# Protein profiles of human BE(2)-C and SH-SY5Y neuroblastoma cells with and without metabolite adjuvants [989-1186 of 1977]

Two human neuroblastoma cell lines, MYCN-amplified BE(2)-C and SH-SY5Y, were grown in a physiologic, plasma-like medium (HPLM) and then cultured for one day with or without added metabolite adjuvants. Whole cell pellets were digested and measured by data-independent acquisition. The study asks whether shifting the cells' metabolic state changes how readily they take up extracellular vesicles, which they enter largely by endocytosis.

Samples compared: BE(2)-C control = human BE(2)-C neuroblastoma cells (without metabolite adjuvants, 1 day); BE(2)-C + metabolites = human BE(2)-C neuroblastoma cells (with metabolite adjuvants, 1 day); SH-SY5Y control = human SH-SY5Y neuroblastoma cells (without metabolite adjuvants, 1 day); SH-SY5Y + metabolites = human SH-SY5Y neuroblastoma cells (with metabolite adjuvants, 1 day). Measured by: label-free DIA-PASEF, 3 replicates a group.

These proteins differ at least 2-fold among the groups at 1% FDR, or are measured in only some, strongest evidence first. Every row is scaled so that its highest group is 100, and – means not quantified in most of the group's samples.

Gene	Name	BE(2)-C control	BE(2)-C + metabolites	SH-SY5Y control	SH-SY5Y + metabolites
LYRM4	LYR motif-containing protein 4	100	95	45	41
CTTNBP2NL	CTTNBP2 N-terminal-like protein	48	41	100	96
ALDH3A2	Aldehyde dehydrogenase family 3 member A2	50	48	100	86
FMN1	Formin-1	26	–	91	100
FAM136A	Protein FAM136A	36	36	100	53
SNX5	Sorting nexin-5	94	100	48	56
NAA20	N-alpha-acetyltransferase 20	94	100	48	46
CASZ1	Zinc finger protein castor homolog 1	100	96	21	–
COX18	Cytochrome c oxidase assembly protein COX18, mitochondrial	100	92	37	34
RRS1	Ribosome biogenesis regulatory protein homolog	100	89	61	44
IPO4	Importin-4	100	99	56	47
SESN2	Sestrin-2	100	88	33	34
RNASEH2C	Ribonuclease H2 subunit C	44	46	90	100
PSME2	Proteasome activator complex subunit 2	42	47	100	99
RNASEH2B	Ribonuclease H2 subunit B	38	47	100	98
FKBP9	Peptidyl-prolyl cis-trans isomerase FKBP9	45	46	93	100
TOP2A	DNA topoisomerase 2-alpha	100	96	49	53
MIEF1	Mitochondrial dynamics protein MIEF1	99	100	39	40
CCNB1	G2/mitotic-specific cyclin-B1	79	100	42	58
FBLN1	Fibulin-1	34	35	36	100
ARL6	ADP-ribosylation factor-like protein 6	100	92	44	51
NDRG4	Protein NDRG4	97	100	40	39
MAPK7	Mitogen-activated protein kinase 7	46	30	81	100
CISD1	CDGSH iron-sulfur domain-containing protein 1	100	100	59	46
CASP9	Caspase-9	26	24	100	83
AS3MT	Arsenite methyltransferase	40	45	79	100
PARVB	Beta-parvin	44	54	92	100
TFAP2B	Transcription factor AP-2-beta	70	59	100	45
PCYOX1	Prenylcysteine oxidase 1	42	44	85	100
STK32C	Serine/threonine-protein kinase 32C	31	28	100	97
PES1	Pescadillo homolog	100	92	59	48
SLC30A1	Proton-coupled zinc antiporter SLC30A1	100	95	39	49
ABHD10	Palmitoyl-protein thioesterase ABHD10, mitochondrial	100	90	50	44
LRRC47	Leucine-rich repeat-containing protein 47	44	48	100	86
EEF1A2	Elongation factor 1-alpha 2	100	96	44	50
USP36	Ubiquitin carboxyl-terminal hydrolase 36	100	92	51	44
BAK1	Bcl-2 homologous antagonist/killer	99	100	37	49
ARMCX3	Armadillo repeat-containing X-linked protein 3	100	97	47	50
ANO10	Anoctamin-10	35	32	96	100
SCYL1	N-terminal kinase-like protein	53	45	100	100
QSOX1	Sulfhydryl oxidase 1	31	37	34	100
NOMO1	BOS complex subunit NOMO1	95	100	46	54
RAB11FIP1	Rab11 family-interacting protein 1	36	32	100	89
SCP2	Sterol carrier protein 2	49	46	100	88
WDR44	WD repeat-containing protein 44	46	46	83	100
SS18	Protein SSXT	27	29	100	15
BNIP3	BCL2/adenovirus E1B 19 kDa protein-interacting protein 3	83	100	30	68
GTPBP6	Putative GTP-binding protein 6	100	98	50	43
ERGIC2	Endoplasmic reticulum-Golgi intermediate compartment protein 2	100	99	49	56
KIF20A	Kinesin-like protein KIF20A	100	93	47	64
PRMT7	Protein arginine N-methyltransferase 7	76	100	39	48
AMZ2	Archaemetzincin-2	39	39	92	100
CLEC3B	Tetranectin	42	46	35	100
PNPT1	Polyribonucleotide nucleotidyltransferase 1, mitochondrial	100	92	57	48
YTHDC2	3'-5' RNA helicase YTHDC2	100	94	48	48
ANKH	Mineralization regulator ANKH	82	100	38	23
LRCH3	DISP complex protein LRCH3	42	37	95	100
KANK1	KN motif and ankyrin repeat domain-containing protein 1	19	54	64	100
CBFB	Core-binding factor subunit beta	97	100	45	67
RBMXL1	RNA binding motif protein, X-linked-like-1	41	41	100	58
ZNF280C	Zinc finger protein 280C	47	43	100	74
ITGA6	Integrin alpha-6	100	70	45	33
EEF1AKMT4-ECE2	EEF1AKMT4-ECE2 readthrough transcript protein	93	100	43	35
LAMB1	Laminin subunit beta-1	100	95	49	62
KNSTRN	Small kinetochore-associated protein	98	100	36	85
MYD88	Myeloid differentiation primary response protein MyD88	38	44	93	100
DNAJC19	Mitochondrial import inner membrane translocase subunit TIM14	100	95	49	43
POLR1E	DNA-directed RNA polymerase I subunit RPA49	100	85	53	46
NAXE	NAD(P)H-hydrate epimerase	51	46	100	91
NUDT12	NAD-capped RNA hydrolase NUDT12	44	42	100	81
FARP1	FERM, ARHGEF and pleckstrin domain-containing protein 1	100	87	53	46
DCP1A	mRNA-decapping enzyme 1A	42	44	81	100
ASAP2	Arf-GAP with SH3 domain, ANK repeat and PH domain-containing protein 2	26	33	95	100
ANKFY1	Rabankyrin-5	47	52	100	99
PAAF1	Proteasomal ATPase-associated factor 1	45	48	100	88
SLC35B1	Solute carrier family 35 member B1	100	93	42	47
TP53BP2	Apoptosis-stimulating of p53 protein 2	42	47	84	100
IRF2BP1	Interferon regulatory factor 2-binding protein 1	53	46	100	98
TM7SF2	Delta(14)-sterol reductase TM7SF2	52	41	100	89
HACE1	E3 ubiquitin-protein ligase HACE1	37	37	100	99
DACH2	Dachshund homolog 2	84	100	43	34
SETD7	Histone-lysine N-methyltransferase SETD7	81	100	41	43
CIT	Citron Rho-interacting kinase	93	100	43	71
RAB11FIP5	Rab11 family-interacting protein 5	37	23	62	100
SDHB	Succinate dehydrogenase [ubiquinone] iron-sulfur subunit, mitochondrial	100	98	53	46
PLCB3	1-phosphatidylinositol 4,5-bisphosphate phosphodiesterase beta-3	52	46	91	100
SMYD5	Protein-lysine N-trimethyltransferase SMYD5	44	51	100	80
QTRT2	Queuine tRNA-ribosyltransferase accessory subunit 2	98	100	45	47
DPH7	Diphthine methyltransferase	100	94	52	33
ISG15	Ubiquitin-like protein ISG15	28	33	75	100
IFI16	Gamma-interferon-inducible protein 16	100	92	26	57
NME3	Nucleoside diphosphate kinase 3	100	97	58	50
UBQLN4	Ubiquilin-4	48	46	100	71
STK38L	Serine/threonine-protein kinase 38-like	36	32	88	100
NMD3	60S ribosomal export protein NMD3	98	100	49	62
PFKFB4	6-phosphofructo-2-kinase/fructose-2,6-bisphosphatase 4	–	17	43	100
SH3BGRL3	SH3 domain-binding glutamic acid-rich-like protein 3	41	49	99	100
SLC25A5	ADP/ATP translocase 2	100	91	71	41
ALDOC	Fructose-bisphosphate aldolase C	47	49	86	100
ASL	Argininosuccinate lyase	100	89	45	50
ADSL	Adenylosuccinate lyase	95	100	55	49
MORF4L1	Mortality factor 4-like protein 1	89	100	43	59
IARS1	Isoleucine--tRNA ligase, cytoplasmic	96	100	50	51
SNRPB	Small nuclear ribonucleoprotein-associated proteins B and B'	100	44	–	21
MCU	Calcium uniporter protein, mitochondrial	100	99	54	46
TRAF1	TNF receptor-associated factor 1	–	–	38	100
PLEKHO1	Pleckstrin homology domain-containing family O member 1	38	51	79	100
PFKFB2	6-phosphofructo-2-kinase/fructose-2,6-bisphosphatase 2	31	32	91	100
DHRS13	Dehydrogenase/reductase SDR family member 13	34	38	100	88
DGLUCY	D-glutamate cyclase, mitochondrial	40	41	100	75
MYO9B	Unconventional myosin-IXb	47	47	91	100
ALG3	Dol-P-Man:Man(5)GlcNAc(2)-PP-Dol alpha-1,3-mannosyltransferase	100	90	44	47
SPECC1L	Cytospin-A	52	47	76	100
PCMT1	Protein-L-isoaspartate(D-aspartate) O-methyltransferase	94	100	47	50
GPCPD1	Glycerophosphocholine phosphodiesterase GPCPD1	100	91	20	24
TRIM56	E3 ubiquitin-protein ligase TRIM56	100	92	55	32
YKT6	Synaptobrevin homolog YKT6	51	49	94	100
NEIL2	Endonuclease 8-like 2	33	34	68	100
CS	Citrate synthase, mitochondrial	100	90	45	46
FXR2	RNA-binding protein FXR2	53	48	100	93
INPP5B	Type II inositol 1,4,5-trisphosphate 5-phosphatase	35	28	68	100
LMO7	LIM domain only protein 7	15	16	56	100
CNN3	Calponin-3	52	47	96	100
STK3	Serine/threonine-protein kinase 3	45	48	100	98
PPTC7	Protein phosphatase PTC7 homolog	100	92	41	39
MYO1A	Unconventional myosin-Ia	100	97	37	57
MSI1	RNA-binding protein Musashi homolog 1	44	44	100	100
SLIRP	SRA stem-loop-interacting RNA-binding protein, mitochondrial	100	97	56	48
NDUFS3	NADH dehydrogenase [ubiquinone] iron-sulfur protein 3, mitochondrial	100	94	59	48
TUBB4A	Tubulin beta-4A chain	47	43	98	100
IMPDH1	Inosine-5'-monophosphate dehydrogenase 1	95	100	56	47
CTBS	Di-N-acetylchitobiase	16	17	50	100
TIMM10	Mitochondrial import inner membrane translocase subunit Tim10	71	50	100	23
C3	Complement C3	42	38	36	100
ABCC10	ATP-binding cassette sub-family C member 10	100	96	41	29
TIMM13	Mitochondrial import inner membrane translocase subunit Tim13	94	77	100	32
AKR7A2	Aflatoxin B1 aldehyde reductase member 2	49	46	100	88
PFKFB3	6-phosphofructo-2-kinase/fructose-2,6-bisphosphatase 3	39	36	53	100
PARP14	Protein mono-ADP-ribosyltransferase PARP14	23	40	100	97
RPF2	Ribosome production factor 2 homolog	100	94	53	49
NUDCD3	NudC domain-containing protein 3	52	49	93	100
GLS	Glutaminase kidney isoform, mitochondrial	100	87	52	47
CRLF3	Cytokine receptor-like factor 3	49	45	100	97
NUMB	Protein numb homolog	95	100	50	60
CRYL1	Lambda-crystallin homolog	22	–	100	85
ABAT	4-aminobutyrate aminotransferase, mitochondrial	55	45	100	64
NIT1	Deaminated glutathione amidase	49	48	100	91
DOCK4	Dedicator of cytokinesis protein 4	47	46	85	100
ABCB8	Mitochondrial potassium channel ATP-binding subunit	43	42	100	83
BOP1	Ribosome biogenesis protein BOP1	100	93	56	46
GPRIN1	G protein-regulated inducer of neurite outgrowth 1	47	45	100	85
MTERF3	Transcription termination factor 3, mitochondrial	100	100	54	47
RRP15	RRP15-like protein	100	89	52	43
CLDND1	Claudin domain-containing protein 1	93	100	41	63
PARVA	Alpha-parvin	42	45	77	100
PMM1	Phosphomannomutase 1	100	100	24	61
MSRA	Mitochondrial peptide methionine sulfoxide reductase	37	40	100	90
CHST12	Carbohydrate sulfotransferase 12	18	52	41	100
MTHFD1	C-1-tetrahydrofolate synthase, cytoplasmic	100	98	57	47
NCL	Nucleolin	98	100	59	47
KDM3A	Lysine-specific demethylase 3A	39	48	80	100
EFNB1	Ephrin-B1	98	100	38	73
CRYZ	Quinone oxidoreductase	52	47	100	81
SERPINF1	Pigment epithelium-derived factor	38	38	41	100
MYO1B	Unconventional myosin-Ib	100	96	50	52
MYL6	Myosin light polypeptide 6	36	35	100	74
Q6ZMK1		35	36	88	100
MIER1	Mesoderm induction early response protein 1	33	40	76	100
DOCK5	Dedicator of cytokinesis protein 5	46	42	85	100
ADAM9	Disintegrin and metalloproteinase domain-containing protein 9	86	100	42	52
LIN37	Protein lin-37 homolog	27	57	100	80
ERP29	Endoplasmic reticulum resident protein 29	100	95	54	48
SKI	Ski oncogene	66	100	18	37
NXT1	NTF2-related export protein 1	87	100	31	32
RPRD1A	Regulation of nuclear pre-mRNA domain-containing protein 1A	49	57	100	98
ARK2N	Protein ARK2N	44	38	94	100
GGPS1	Geranylgeranyl pyrophosphate synthase	40	42	100	71
ZNF445	Zinc finger protein 445	22	36	100	54
SIRT3	NAD-dependent protein deacetylase sirtuin-3, mitochondrial	46	41	100	80
ARHGEF11	Rho guanine nucleotide exchange factor 11	55	44	94	100
CD151	CD151 antigen	47	44	62	100
PPAT	Amidophosphoribosyltransferase	93	100	62	48
PTPN12	Tyrosine-protein phosphatase non-receptor type 12	48	50	89	100
ADISSP	Adipose-secreted signaling protein	92	100	53	45
ZNF250	Zinc finger protein 250	22	–	91	100
ADAM10	Disintegrin and metalloproteinase domain-containing protein 10	96	100	48	58
C2orf49	Ashwin	47	45	82	100
MICU2	Calcium uptake protein 2, mitochondrial	100	95	54	42
SFT2D3	Vesicle transport protein SFT2C	37	32	92	100
COX5B	Cytochrome c oxidase subunit 5B, mitochondrial	100	88	66	28
MFSD1	Lysosomal dipeptide transporter MFSD1	84	100	43	81
APOE	Apolipoprotein E	76	60	40	100
DNM1	Dynamin-1	50	52	100	95
CRAT	Carnitine O-acetyltransferase	48	49	100	91
TXNDC17	Thioredoxin domain-containing protein 17	43	47	94	100
NNT	NAD(P) transhydrogenase, mitochondrial	100	91	59	46
PLD6	Mitochondrial cardiolipin hydrolase	100	85	35	52
H1-6	Histone H1t	45	38	100	44